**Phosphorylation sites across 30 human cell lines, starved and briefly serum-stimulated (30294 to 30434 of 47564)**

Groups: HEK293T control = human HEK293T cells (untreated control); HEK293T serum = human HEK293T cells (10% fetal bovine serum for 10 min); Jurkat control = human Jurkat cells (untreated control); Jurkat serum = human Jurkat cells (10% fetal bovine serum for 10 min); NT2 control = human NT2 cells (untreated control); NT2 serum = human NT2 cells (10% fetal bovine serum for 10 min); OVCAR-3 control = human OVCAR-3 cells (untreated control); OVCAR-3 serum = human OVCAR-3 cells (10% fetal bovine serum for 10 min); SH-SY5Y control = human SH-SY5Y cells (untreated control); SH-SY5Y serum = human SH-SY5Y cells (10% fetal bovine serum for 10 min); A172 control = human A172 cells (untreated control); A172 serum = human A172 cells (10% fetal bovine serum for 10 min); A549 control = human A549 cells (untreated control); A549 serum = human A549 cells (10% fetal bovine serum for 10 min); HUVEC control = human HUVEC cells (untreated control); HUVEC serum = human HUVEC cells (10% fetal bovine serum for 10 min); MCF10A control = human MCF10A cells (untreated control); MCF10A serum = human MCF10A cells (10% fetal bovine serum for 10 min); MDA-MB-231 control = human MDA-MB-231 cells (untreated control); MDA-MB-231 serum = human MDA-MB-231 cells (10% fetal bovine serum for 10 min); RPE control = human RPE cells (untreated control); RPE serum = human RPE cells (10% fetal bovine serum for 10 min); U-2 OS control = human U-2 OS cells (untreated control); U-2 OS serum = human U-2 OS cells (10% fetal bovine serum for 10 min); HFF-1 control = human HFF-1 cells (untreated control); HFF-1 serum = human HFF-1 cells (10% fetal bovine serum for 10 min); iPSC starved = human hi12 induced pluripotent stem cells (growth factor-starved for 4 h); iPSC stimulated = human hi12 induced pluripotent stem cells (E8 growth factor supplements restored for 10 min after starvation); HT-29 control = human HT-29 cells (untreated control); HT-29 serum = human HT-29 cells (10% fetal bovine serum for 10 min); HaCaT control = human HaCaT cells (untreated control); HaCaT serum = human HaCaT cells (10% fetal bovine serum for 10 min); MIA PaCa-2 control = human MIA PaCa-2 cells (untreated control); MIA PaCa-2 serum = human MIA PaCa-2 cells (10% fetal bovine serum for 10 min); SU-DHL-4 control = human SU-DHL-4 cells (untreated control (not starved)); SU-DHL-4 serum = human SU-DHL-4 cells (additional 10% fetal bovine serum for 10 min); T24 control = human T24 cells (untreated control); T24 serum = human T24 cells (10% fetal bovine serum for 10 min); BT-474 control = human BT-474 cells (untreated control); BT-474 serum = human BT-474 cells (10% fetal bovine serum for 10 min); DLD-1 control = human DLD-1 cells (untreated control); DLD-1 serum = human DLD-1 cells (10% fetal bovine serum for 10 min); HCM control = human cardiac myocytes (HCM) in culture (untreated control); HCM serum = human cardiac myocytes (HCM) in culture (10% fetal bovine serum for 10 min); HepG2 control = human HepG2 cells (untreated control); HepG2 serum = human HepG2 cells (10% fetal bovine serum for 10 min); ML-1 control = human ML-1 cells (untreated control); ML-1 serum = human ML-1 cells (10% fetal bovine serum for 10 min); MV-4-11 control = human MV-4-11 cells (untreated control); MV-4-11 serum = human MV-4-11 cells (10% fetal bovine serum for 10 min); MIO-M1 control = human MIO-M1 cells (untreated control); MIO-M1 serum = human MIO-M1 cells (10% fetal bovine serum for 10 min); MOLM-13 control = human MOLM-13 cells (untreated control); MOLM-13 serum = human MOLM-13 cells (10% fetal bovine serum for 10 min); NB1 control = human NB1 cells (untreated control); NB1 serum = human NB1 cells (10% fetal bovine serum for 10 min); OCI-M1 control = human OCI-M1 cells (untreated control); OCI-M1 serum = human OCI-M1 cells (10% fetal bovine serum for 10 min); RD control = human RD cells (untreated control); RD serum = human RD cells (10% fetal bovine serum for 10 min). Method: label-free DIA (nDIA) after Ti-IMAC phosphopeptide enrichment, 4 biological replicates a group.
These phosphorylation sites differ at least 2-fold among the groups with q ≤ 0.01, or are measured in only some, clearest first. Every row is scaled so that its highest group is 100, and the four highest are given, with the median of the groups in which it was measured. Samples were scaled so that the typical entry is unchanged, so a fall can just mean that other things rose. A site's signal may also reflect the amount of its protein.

| Gene | Residue | Protein id | Description | Levels |
| --- | --- | --- | --- | --- |
| MLF2 | S146 | Q15773 | Myeloid leukemia factor 2 | MIA PaCa-2 serum (100), MIA PaCa-2 control (89), OCI-M1 control (17), OCI-M1 serum (16), median of 12 (5) |
| MILR1 | Y313 | Q7Z6M3 | Allergin-1 | SU-DHL-4 serum (100), SU-DHL-4 control (65), HCM control (18), MV-4-11 control (7), median of 6 (7) |
| CLASP1 | T656 | Q7Z460 | CLIP-associating protein 1 | RD control (100), RD serum (76), HEK293T control (66), SH-SY5Y control (58), median of 20 (20) |
| ESPL1 | S1649 | Q14674 | Separin | SU-DHL-4 serum (100), SU-DHL-4 control (68), MDA-MB-231 serum (47), MIO-M1 serum (46), median of 8 (6) |
| KIF24 | S1117 | Q5T7B8 | Kinesin-like protein KIF24 | U-2 OS serum (100), MDA-MB-231 serum (95), A172 serum (89), U-2 OS control (82), median of 18 (23) |
| TCF12 | S508 | Q99081 | Transcription factor 12 | SH-SY5Y serum (100), SH-SY5Y control (78), HFF-1 serum (54), HFF-1 control (44), median of 18 (18) |
| DPF2 | S94 | Q92785 | Zinc finger protein ubi-d4 | iPSC starved (100), iPSC stimulated (67), OCI-M1 control (41), HT-29 serum (39), median of 12 (18) |
| ANXA4 | T22 | P09525 | Annexin A4 | MV-4-11 serum (100), MV-4-11 control (86), MOLM-13 serum (56), MOLM-13 control (44), median of 10 (28) |
| GPATCH8 | S526 | Q9UKJ3 | G patch domain-containing protein 8 | SU-DHL-4 control (100), SU-DHL-4 serum (76), HepG2 control (54), HepG2 serum (54), median of 12 (15) |
| MCM6 | T211 | Q14566 | DNA replication licensing factor MCM6 | OCI-M1 serum (100), OCI-M1 control (64), T24 serum (21), T24 control (<1) |
| LIN7A | S100 | O14910 | Protein lin-7 homolog A | A549 control (100), A549 serum (<1) |
| ITPR3 | S942 | Q14573 | Inositol 1,4,5-trisphosphate-gated calcium channel ITPR3 | HT-29 control (100), HT-29 serum (91), MCF10A control (83), MCF10A serum (64), median of 28 (18) |
| FAM117B | S156 | Q6P1L5 | Protein FAM117B | Jurkat serum (100), Jurkat control (<1) |
| MYO18A | S51 | Q92614 | Unconventional myosin-XVIIIa | HepG2 control (100), A549 control (95), HepG2 serum (81), MIO-M1 serum (78), median of 16 (42) |
| NUP88 | S221 | Q99567 | Nuclear pore complex protein Nup88 | iPSC stimulated (100), HepG2 control (82), iPSC starved (79), HepG2 serum (61), median of 28 (19) |
| DTL | S676 | Q9NZJ0 | Denticleless protein homolog | NT2 control (100), Jurkat control (85), Jurkat serum (84), iPSC starved (56), median of 20 (12) |
| TLK1 | S158 | Q9UKI8 | Serine/threonine-protein kinase tousled-like 1 | NT2 serum (100), NT2 control (<1) |
| BEGAIN | S440 | Q9BUH8 | Brain-enriched guanylate kinase-associated protein | NB1 control (100), HFF-1 control (76), SH-SY5Y control (61), NB1 serum (61), median of 16 (21) |
| BCAR1 | S489 | P56945 | Breast cancer anti-estrogen resistance protein 1 | MCF10A serum (100), OVCAR-3 serum (50), A549 serum (40), DLD-1 serum (27), median of 18 (13) |
| PRRC2B | S764 | Q5JSZ5 | Protein PRRC2B | Jurkat control (100), Jurkat serum (84), NB1 control (13), NT2 control (8), median of 6 (8) |
| ATP5F1B | S465 | P06576 | ATP synthase F(1) complex subunit beta, mitochondrial | A172 serum (100), A172 control (73), MCF10A control (60), U-2 OS control (57), median of 22 (18) |
| TUBA1B | S340 | P68363 | Tubulin alpha-1B chain | HepG2 serum (100), HepG2 control (94), SU-DHL-4 control (90), MOLM-13 control (86), median of 60 (44) |
| RAB14 | T98 | P61106 | Ras-related protein Rab-14 | HaCaT serum (100), HaCaT control (98), HUVEC control (78), HUVEC serum (68), median of 16 (26) |
| DOCK1 | S1858 | Q14185 | Dedicator of cytokinesis protein 1 | HFF-1 serum (100), HFF-1 control (89), iPSC starved (4), iPSC stimulated (<1) |
| TMPRSS13 | T29 | Q9BYE2 | Transmembrane protease serine 13 | DLD-1 control (100), DLD-1 serum (74), BT-474 control (46), BT-474 serum (37), median of 6 (37) |
| MYO18A | S52 | Q92614 | Unconventional myosin-XVIIIa | HepG2 control (100), A549 control (95), HepG2 serum (81), MIO-M1 serum (78), median of 16 (42) |
| RCC2 | S51 | Q9P258 | Protein RCC2 | SH-SY5Y serum (100), NT2 serum (97), iPSC stimulated (96), SH-SY5Y control (94), median of 22 (49) |
| PRKACB | T198 | P22694 | cAMP-dependent protein kinase catalytic subunit beta | HFF-1 control (100), HUVEC control (98), RPE control (95), HCM control (95), median of 60 (42) |
| SRRM2 | S377 | Q9UQ35 | Serine/arginine repetitive matrix protein 2 | MIA PaCa-2 serum (100), MIA PaCa-2 control (100), A172 serum (84), A172 control (79), median of 60 (54) |
| SYNPO | S893 | Q8N3V7 | Synaptopodin | ML-1 control (100), U-2 OS serum (6), U-2 OS control (5), ML-1 serum (<1) |
| MYCBP2 | S127 | O75592 | E3 ubiquitin-protein ligase MYCBP2 | OCI-M1 control (100), OCI-M1 serum (92), MOLM-13 serum (66), MOLM-13 control (55), median of 14 (10) |
| POGZ | T719 | Q7Z3K3 | Pogo transposable element with ZNF domain | U-2 OS serum (100), U-2 OS control (<1) |
| SRCIN1 | S1067 | Q9C0H9 | SRC kinase signaling inhibitor 1 | BT-474 serum (100), BT-474 control (95), NB1 control (1), NB1 serum (<1) |
| MICAL3 | S649 | Q7RTP6 | [F-actin]-monooxygenase MICAL3 | HEK293T serum (100), T24 control (81), NB1 control (65), HaCaT control (62), median of 28 (20) |
| PTPN13 | S1359 | Q12923 | Tyrosine-protein phosphatase non-receptor type 13 | iPSC starved (100), NT2 control (32), HaCaT control (21), HEK293T serum (20), median of 10 (17) |
| RPTOR | S877 | Q8N122 | Regulatory-associated protein of mTOR | ML-1 serum (100), HCM serum (98), NB1 serum (96), MV-4-11 serum (94), median of 60 (60) |
| TOR4A | T55 | Q9NXH8 | Torsin-4A | MIA PaCa-2 serum (100), MIA PaCa-2 control (61), MV-4-11 serum (1), MV-4-11 control (1) |
| CENPF | S838 | P49454 | Centromere protein F | NB1 control (100), BT-474 serum (77), OCI-M1 serum (64), NB1 serum (61), median of 16 (38) |
| CCT4 | S381 | P50991 | T-complex protein 1 subunit delta | HaCaT control (100), SU-DHL-4 control (89), HaCaT serum (78), MIA PaCa-2 serum (56), median of 22 (10) |
| MLLT1 | Y158 | Q03111 | Protein ENL | SU-DHL-4 serum (100), SU-DHL-4 control (78), MCF10A control (46), HCM control (45), median of 60 (17) |
| TPR | S1462 | P12270 | Nucleoprotein TPR | iPSC stimulated (100), SH-SY5Y serum (86), iPSC starved (74), Jurkat serum (63), median of 28 (43) |
| DDX3Y | S518 | O15523 | ATP-dependent RNA helicase DDX3Y | MOLM-13 control (100), MOLM-13 serum (68), Jurkat serum (56), OCI-M1 serum (45), median of 18 (18) |
| PPFIA1 | T230 | Q13136 | Liprin-alpha-1 | OCI-M1 serum (100), OCI-M1 control (89), BT-474 serum (49), DLD-1 serum (46), median of 26 (15) |
| EIF4EBP1 | Y34 | Q13541 | Eukaryotic translation initiation factor 4E-binding protein 1 | RPE serum (100), HUVEC serum (96), RD control (93), MOLM-13 control (92), median of 60 (41) |
| TRIOBP | S2091 | Q9H2D6 | TRIO and F-actin-binding protein | HFF-1 serum (100), RPE serum (68), HCM serum (13), RPE control (7), median of 8 (4) |
| LBR | S59 | Q14739 | Delta(14)-sterol reductase LBR | SU-DHL-4 control (100), SU-DHL-4 serum (84), T24 control (13), T24 serum (<1) |
| RPS6KB1 | Y259 | P23443 | Ribosomal protein S6 kinase beta-1 | RPE serum (100), BT-474 control (84), A172 serum (78), HepG2 serum (54), median of 24 (10) |
| FXR1 | S403 | P51114 | RNA-binding protein FXR1 | RD serum (100), HUVEC serum (98), RD control (87), OVCAR-3 control (54), median of 14 (39) |
| MORC4 | T621 | Q8TE76 | MORC family CW-type zinc finger protein 4 | HEK293T serum (100), HEK293T control (99), DLD-1 serum (96), DLD-1 control (67), median of 6 (67) |
| ARID4A | S1076 | P29374 | AT-rich interactive domain-containing protein 4A | T24 control (100), SU-DHL-4 serum (77), SU-DHL-4 control (54), Jurkat serum (53), median of 20 (13) |
| VIM | T101 | P08670 | Vimentin | HFF-1 control (100), HFF-1 serum (91), ML-1 serum (17), ML-1 control (16), median of 6 (16) |
| ARID1A | Y229 | O14497 | AT-rich interactive domain-containing protein 1A | HFF-1 serum (100), A172 serum (45), MIO-M1 control (26), A172 control (23), median of 8 (16) |
| THOC6 | S180 | Q86W42 | THO complex subunit 6 | HepG2 serum (100), SU-DHL-4 control (98), HepG2 control (94), Jurkat control (85), median of 24 (25) |
| MORC2 | S615 | Q9Y6X9 | ATPase MORC2 | HT-29 serum (100), HepG2 control (99), HepG2 serum (99), HT-29 control (94), median of 60 (55) |
| CEP128 | S950 | Q6ZU80 | Centrosomal protein of 128 kDa | SH-SY5Y serum (100), SH-SY5Y control (64), SU-DHL-4 serum (58), T24 serum (43), median of 14 (13) |
| SPEN | S188 | Q96T58 | Msx2-interacting protein | HEK293T control (100), SU-DHL-4 serum (85), SU-DHL-4 control (85), HT-29 serum (78), median of 32 (48) |
| CCDC50 | Y279 | Q8IVM0 | Coiled-coil domain-containing protein 50 | HUVEC control (100), MIO-M1 serum (100), MCF10A serum (95), RPE serum (85), median of 24 (20) |
| CKMT1A | S318 | P12532 | Creatine kinase U-type, mitochondrial | MCF10A control (100), HaCaT control (56), HaCaT serum (55), MCF10A serum (54), median of 14 (34) |
| CAPN1 | T354 | P07384 | Calpain-1 catalytic subunit | DLD-1 control (100), HaCaT serum (75), DLD-1 serum (60), HaCaT control (54), median of 16 (24) |
| PLEKHA1 | S299 | Q9HB21 | Pleckstrin homology domain-containing family A member 1 | HT-29 serum (100), HaCaT serum (98), HT-29 control (65), HaCaT control (16), median of 6 (16) |
| RAPH1 | Y1226 | Q70E73 | Ras-associated and pleckstrin homology domains-containing protein 1 | NB1 serum (100), MDA-MB-231 serum (82), NB1 control (48), MDA-MB-231 control (46), median of 8 (38) |
| EVC | S135 | P57679 | EvC complex member EVC | HFF-1 control (100), HFF-1 serum (62), HCM serum (27), HCM control (18), median of 6 (18) |
| ARHGEF11 | S1519 | O15085 | Rho guanine nucleotide exchange factor 11 | U-2 OS serum (100), A172 serum (31), iPSC stimulated (30), MCF10A serum (26), median of 28 (10) |
| CAST | S295 | P20810 | Calpastatin | HFF-1 serum (100), MCF10A serum (79), HaCaT serum (76), HCM serum (63), median of 18 (10) |
| KMT2A | S627 | Q03164 | Histone-lysine N-methyltransferase 2A | Jurkat control (100), Jurkat serum (67), DLD-1 serum (53), U-2 OS serum (50), median of 24 (13) |
| TNS4 | S253 | Q8IZW8 | Tensin-4 | MCF10A control (100), MCF10A serum (87), DLD-1 control (35), HaCaT control (34), median of 10 (22) |
| TSEN2 | S215 | Q8NCE0 | tRNA-splicing endonuclease subunit Sen2 | MV-4-11 control (100), HT-29 control (88), OCI-M1 control (74), HT-29 serum (72), median of 16 (19) |
| FOXM1 | S290 | Q08050 | Forkhead box protein M1 | SU-DHL-4 serum (100), SU-DHL-4 control (<1), Jurkat control (<1), Jurkat serum (<1) |
| CD276 | S523 | Q5ZPR3 | CD276 antigen | ML-1 serum (100), A172 control (89), ML-1 control (78), RD serum (75), median of 28 (31) |
| MARF1 | S1567 | Q9Y4F3 | Meiosis regulator and mRNA stability factor 1 | MCF10A serum (100), HCM serum (75), ML-1 serum (60), BT-474 serum (10), median of 8 (5) |
| MTMR3 | S883 | Q13615 | Phosphatidylinositol-3,5-bisphosphate 3-phosphatase MTMR3 | OCI-M1 serum (100), OCI-M1 control (83), OVCAR-3 control (33), OVCAR-3 serum (29), median of 24 (16) |
| MAP4K1 | S454 | Q92918 | Mitogen-activated protein kinase kinase kinase kinase 1 | SU-DHL-4 control (100), SU-DHL-4 serum (96), MV-4-11 control (11), Jurkat serum (7), median of 6 (7) |
| SRRM2 | T2125 | Q9UQ35 | Serine/arginine repetitive matrix protein 2 | Jurkat control (100), MCF10A control (57), T24 serum (24), MCF10A serum (12), median of 8 (12) |
| ASPM | S280 | Q8IZT6 | Abnormal spindle-like microcephaly-associated protein | BT-474 serum (100), SH-SY5Y control (90), SH-SY5Y serum (74), T24 control (66), median of 20 (48) |
| TNS1 | S897 | Q9HBL0 | Tensin-1 | HCM control (100), HFF-1 control (73), HCM serum (70), RPE control (70), median of 12 (51) |
| OTUD4 | S922 | Q01804 | OTU domain-containing protein 4 | MCF10A serum (100), A172 serum (53), HFF-1 control (47), A172 control (42), median of 26 (14) |
| ZNF687 | S495 | Q8N1G0 | Zinc finger protein 687 | RD serum (100), RD control (94), T24 serum (57), OVCAR-3 serum (48), median of 12 (15) |
| AHNAK | S5884 | Q09666 | Neuroblast differentiation-associated protein AHNAK | HFF-1 serum (100), HCM control (34), HCM serum (18), MIO-M1 serum (18), median of 10 (10) |
| PTK2B | T765 | Q14289 | Protein-tyrosine kinase 2-beta | MCF10A control (100), SU-DHL-4 control (74), SU-DHL-4 serum (51), MCF10A serum (<1) |
| NOS1AP | S188 | O75052 | Carboxyl-terminal PDZ ligand of neuronal nitric oxide synthase protein | DLD-1 control (100), DLD-1 serum (93), iPSC stimulated (82), iPSC starved (60), median of 16 (13) |
| TBC1D16 | S745 | Q8TBP0 | TBC1 domain family member 16 | RD serum (100), RD control (96), NT2 serum (63), U-2 OS control (48), median of 14 (27) |
| TYRO3 | T519 | Q06418 | Tyrosine-protein kinase receptor TYRO3 | iPSC starved (100), iPSC stimulated (96), ML-1 serum (8), ML-1 control (2), median of 6 (2) |
| THADA | S1015 | Q6YHU6 | tRNA (32-2'-O)-methyltransferase regulator THADA | HaCaT serum (100), HaCaT control (31), T24 serum (20), HEK293T control (14), median of 18 (7) |
| ITPRID2 | T1132 | P28290 | Protein ITPRID2 | MCF10A serum (100), T24 serum (95), ML-1 control (73), T24 control (71), median of 14 (50) |
| STARD13 | S642 | Q9Y3M8 | StAR-related lipid transfer protein 13 | HFF-1 serum (100), HFF-1 control (80), A172 serum (39), HUVEC control (35), median of 10 (27) |
| NES | S588 | P48681 | Nestin | A172 control (100), A172 serum (64), RD control (32), RD serum (30), median of 20 (15) |
| TP53BP2 | S736 | Q13625 | Apoptosis-stimulating of p53 protein 2 | ML-1 serum (100), HEK293T control (47), ML-1 control (11), HEK293T serum (<1) |
| MICAL2 | S1409 | O94851 | [F-actin]-monooxygenase MICAL2 | U-2 OS serum (100), OVCAR-3 serum (21), U-2 OS control (10), OCI-M1 serum (5), median of 10 (5) |
| CD244 | S334 | Q9BZW8 | Natural killer cell receptor 2B4 | MOLM-13 serum (100), MOLM-13 control (85), MV-4-11 serum (61), MV-4-11 control (61), median of 8 (10) |
| GPATCH4 | S272 | Q5T3I0 | G patch domain-containing protein 4 | BT-474 serum (100), BT-474 control (93), OCI-M1 control (87), OCI-M1 serum (81), median of 20 (29) |
| RAI14 | S358 | Q9P0K7 | Ankycorbin | T24 control (100), T24 serum (72), OVCAR-3 serum (44), OVCAR-3 control (42), median of 8 (13) |
| VIM | T202 | P08670 | Vimentin | HCM control (100), MIO-M1 control (98), HCM serum (96), RD serum (89), median of 16 (38) |
| UBQLN1 | S4 | Q9UMX0 | Ubiquilin-1 | A172 serum (100), A172 control (95), MIO-M1 control (84), MV-4-11 control (70), median of 8 (58) |
| MAST2 | S183 | Q6P0Q8 | Microtubule-associated serine/threonine-protein kinase 2 | HUVEC serum (100), HUVEC control (99), MIO-M1 serum (27), T24 control (25), median of 8 (23) |
| CLASP2 | S407 | O75122 | CLIP-associating protein 2 | SH-SY5Y serum (100), NB1 serum (82), NB1 control (45), SH-SY5Y control (<1) |
| RBMXL1 | S337 | Q96E39 | RNA binding motif protein, X-linked-like-1 | OVCAR-3 control (100), OVCAR-3 serum (43), T24 serum (36), HT-29 serum (30), median of 6 (30) |
| SRRM2 | S1008 | Q9UQ35 | Serine/arginine repetitive matrix protein 2 | HFF-1 control (100), DLD-1 control (60), MIO-M1 control (53), DLD-1 serum (44), median of 8 (34) |
| QSER1 | S539 | Q2KHR3 | Glutamine and serine-rich protein 1 | iPSC starved (100), iPSC stimulated (97), OVCAR-3 control (74), OVCAR-3 serum (60), median of 14 (50) |
| EXPH5 | S888 | Q8NEV8 | Exophilin-5 | DLD-1 control (100), OVCAR-3 control (75), BT-474 control (52), DLD-1 serum (45), median of 8 (43) |
| TASOR | S1103 | Q9UK61 | Protein TASOR | HT-29 control (100), SU-DHL-4 control (100), HT-29 serum (96), SU-DHL-4 serum (95), median of 60 (53) |
| NOL12 | S116 | Q9UGY1 | Nucleolar protein 12 | MOLM-13 serum (100), Jurkat serum (98), HEK293T serum (86), MOLM-13 control (86), median of 30 (26) |
| AGFG2 | S451 | O95081 | Arf-GAP domain and FG repeat-containing protein 2 | HepG2 serum (100), HepG2 control (53), ML-1 serum (39), HUVEC serum (38), median of 8 (36) |
| NFKB1 | S921 | P19838 | Nuclear factor NF-kappa-B p105 subunit | DLD-1 control (100), MDA-MB-231 serum (84), HaCaT control (77), HepG2 serum (64), median of 18 (36) |
| TRA2A | T202 | Q13595 | Transformer-2 protein homolog alpha | HEK293T control (100), HFF-1 control (100), HEK293T serum (94), HT-29 control (93), median of 60 (68) |
| ZFHX4 | S508 | Q86UP3 | Zinc finger homeobox protein 4 | HEK293T control (100), HEK293T serum (100), T24 control (68), MIO-M1 control (65), median of 26 (38) |
| FAM114A2 | S270 | Q9NRY5 | Protein FAM114A2 | MOLM-13 serum (100), MOLM-13 control (74), OCI-M1 serum (24), OCI-M1 control (23), median of 14 (13) |
| CYSRT1 | S94 | A8MQ03 | Cysteine-rich tail protein 1 | HepG2 serum (100), HepG2 control (81), MDA-MB-231 control (61), HaCaT control (31), median of 6 (31) |
| SPTAN1 | S1226 | Q13813 | Spectrin alpha chain, non-erythrocytic 1 | RPE serum (100), HepG2 serum (93), HepG2 control (82), HaCaT serum (73), median of 24 (11) |
| NLRP2 | S671 | Q9NX02 | NACHT, LRR and PYD domains-containing protein 2 | iPSC stimulated (100), iPSC starved (68), NT2 serum (51), BT-474 serum (20), median of 14 (14) |
| RAB6B | T54 | Q9NRW1 | Ras-related protein Rab-6B | T24 serum (100), MIA PaCa-2 serum (35), HCM serum (34), HCM control (32), median of 16 (14) |
| TIMM50 | S341 | Q3ZCQ8 | Mitochondrial import inner membrane translocase subunit TIM50 | MOLM-13 serum (100), MIA PaCa-2 serum (87), MOLM-13 control (79), MIA PaCa-2 control (78), median of 12 (20) |
| NHERF1 | S186 | O14745 | Na(+)/H(+) exchange regulatory cofactor NHE-RF1 | MV-4-11 serum (100), MV-4-11 control (89), Jurkat serum (29), Jurkat control (23), median of 10 (7) |
| AHNAK2 | S4046 | Q8IVF2 | Protein AHNAK2 | MIO-M1 serum (100), HCM control (67), ML-1 control (38), RPE serum (38), median of 24 (18) |
| EXOSC2 | S59 | Q13868 | Exosome complex component RRP4 | NT2 control (100), NT2 serum (91), HEK293T control (45), HEK293T serum (32), median of 16 (8) |
| SRRM1 | S260 | Q8IYB3 | Serine/arginine repetitive matrix protein 1 | SU-DHL-4 control (100), NT2 control (96), SU-DHL-4 serum (93), MCF10A control (88), median of 60 (47) |
| OTUD1 | S216 | Q5VV17 | OTU domain-containing protein 1 | RD serum (100), RD control (62), HaCaT control (62), MDA-MB-231 control (33), median of 8 (27) |
| SYNCRIP | T348 | O60506 | Heterogeneous nuclear ribonucleoprotein Q | MOLM-13 serum (100), MV-4-11 serum (95), MOLM-13 control (92), MV-4-11 control (80), median of 10 (48) |
| EPB41L1 | S75 | Q9H4G0 | Band 4.1-like protein 1 | HaCaT serum (100), HaCaT control (65), OVCAR-3 serum (3), SH-SY5Y serum (3), median of 12 (2) |
| PCBP1 | S90 | Q15365 | Poly(rC)-binding protein 1 | HCM control (100), HCM serum (89), MV-4-11 control (70), MV-4-11 serum (61), median of 16 (24) |
| SPRY2 | T17 | O43597 | Protein sprouty homolog 2 | RD serum (100), RD control (96), SH-SY5Y control (31), SH-SY5Y serum (21), median of 6 (21) |
| GRB14 | S419 | Q14449 | Growth factor receptor-bound protein 14 | iPSC stimulated (100), HCM control (98), A549 control (88), HCM serum (87), median of 20 (20) |
| ZSCAN2 | S191 | Q7Z7L9 | Zinc finger and SCAN domain-containing protein 2 | MV-4-11 control (100), MV-4-11 serum (89), A549 control (17), ML-1 serum (15), median of 12 (11) |
| CLASP1 | S280 | Q7Z460 | CLIP-associating protein 1 | ML-1 serum (100), MCF10A serum (54), HCM serum (40), NT2 control (30), median of 30 (12) |
| TNS3 | S332 | Q68CZ2 | Tensin-3 | RPE serum (100), U-2 OS serum (81), A549 control (61), A549 serum (53), median of 24 (13) |
| GPS1 | S468 | Q13098 | COP9 signalosome complex subunit 1 | HFF-1 control (100), ML-1 serum (79), ML-1 control (77), OVCAR-3 control (74), median of 60 (51) |
| DLG5 | S1357 | Q8TDM6 | Disks large homolog 5 | RPE control (100), SH-SY5Y serum (36), HaCaT serum (35), RPE serum (35), median of 12 (10) |
| PABIR2 | S33 | Q7Z309 | PABIR family member 2 | OVCAR-3 control (100), Jurkat control (76), Jurkat serum (57), MDA-MB-231 serum (21), median of 6 (21) |
| ATXN2 | S554 | Q99700 | Ataxin-2 | HFF-1 control (100), ML-1 control (87), BT-474 control (73), OVCAR-3 control (71), median of 14 (25) |
| SNIP1 | T57 | Q8TAD8 | Smad nuclear-interacting protein 1 | Jurkat control (100), Jurkat serum (79), T24 serum (68), iPSC starved (45), median of 8 (45) |
| KMT2A | S1858 | Q03164 | Histone-lysine N-methyltransferase 2A | NB1 serum (100), NT2 serum (93), MIA PaCa-2 serum (92), MDA-MB-231 serum (88), median of 60 (56) |
| CHEK1 | S407 | O14757 | Serine/threonine-protein kinase Chk1 | OCI-M1 control (100), OCI-M1 serum (90), DLD-1 control (13), NT2 control (8), median of 8 (8) |
| SMAD1 | S11 | Q15797 | Mothers against decapentaplegic homolog 1 | T24 control (100), iPSC stimulated (92), RD serum (82), RD control (79), median of 36 (35) |
| MACROH2A1 | S305 | O75367 | Core histone macro-H2A.1 | MV-4-11 serum (100), MV-4-11 control (57), SU-DHL-4 control (49), Jurkat control (38), median of 18 (13) |
| SASH1 | S574 | O94885 | SAM and SH3 domain-containing protein 1 | OCI-M1 serum (100), OCI-M1 control (79), MOLM-13 serum (62), MOLM-13 control (56), median of 6 (56) |
| ZNF280D | T532 | Q6N043 | Zinc finger protein 280D | SH-SY5Y control (100), SH-SY5Y serum (99), A549 control (24), A549 serum (21), median of 6 (21) |
| SNX33 | Y55 | Q8WV41 | Sorting nexin-33 | HCM serum (100), MIO-M1 control (67), MIO-M1 serum (45), RD serum (38), median of 14 (23) |
| UIMC1 | S547 | Q96RL1 | BRCA1-A complex subunit RAP80 | NT2 control (100), SU-DHL-4 control (82), SU-DHL-4 serum (64), NT2 serum (41), median of 12 (15) |
| AHNAK | T4742 | Q09666 | Neuroblast differentiation-associated protein AHNAK | ML-1 serum (100), ML-1 control (89), HCM serum (14), HCM control (5), median of 6 (5) |
| BOD1L1 | S1710 | Q8NFC6 | Biorientation of chromosomes in cell division protein 1-like 1 | SH-SY5Y serum (100), RD control (93), U-2 OS serum (92), RD serum (90), median of 22 (57) |
| SARNP | S168 | P82979 | SAP domain-containing ribonucleoprotein | OCI-M1 serum (100), OCI-M1 control (96), SU-DHL-4 serum (87), SU-DHL-4 control (65), median of 8 (58) |
| DOCK2 | S1202 | Q92608 | Dedicator of cytokinesis protein 2 | SU-DHL-4 control (100), SU-DHL-4 serum (99), MOLM-13 serum (58), MOLM-13 control (57), median of 6 (57) |